## Polar metabolites (negative mode) in plasma of young and adult male C57BL/6 mice on chow or a 60% fat diet

Plasma was collected from young and adult male C57BL/6 mice on standard chow and from adult mice after ten weeks on a 60% fat diet. Each animal was sampled after a short fast at three times of day on different days. Metabolites were taken from the aqueous phase of an automated liquid–liquid extraction and analysed by LC-MS in negative ion mode. The high-fat diet is a purified, lard-based formulation that differs from grain-based chow in its fatty-acid and plant-compound content.

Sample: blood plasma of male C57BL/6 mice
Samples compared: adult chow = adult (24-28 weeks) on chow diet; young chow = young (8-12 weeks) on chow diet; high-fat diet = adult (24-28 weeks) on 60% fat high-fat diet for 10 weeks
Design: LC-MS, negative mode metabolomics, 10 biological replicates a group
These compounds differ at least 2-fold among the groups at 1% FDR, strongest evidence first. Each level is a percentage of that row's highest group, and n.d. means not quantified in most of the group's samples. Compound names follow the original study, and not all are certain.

compound	adult chow	young chow	high-fat diet
Methyl glucoside	93	100	2
N-Acetylornithine	77	100	4
4-Hydroxycinnamic acid	6	100	5
EPA	67	100	12
Galactonic acid	66	100	37
N-Acetylglutamine	77	100	37
Arachidonic acid	24	30	100
Galacturonic acid	72	100	46
Cysteic acid	69	100	42
Cystine	88	100	38
Pyruvic acid	100	73	43
N-Acetylleucine	85	100	42

Free eicosapentaenoic acid (EPA) is much lower on the high-fat diet, and free arachidonic acid is higher, mirroring the omega-3 to omega-6 shift expected from a lard-based diet. Methyl glucoside and N-acetylornithine are also sharply lower in that group, consistent with the loss of grain-derived compounds. 4-Hydroxycinnamic acid, a phenolic acid of plant and microbial origin, is high only in the young chow-fed mice.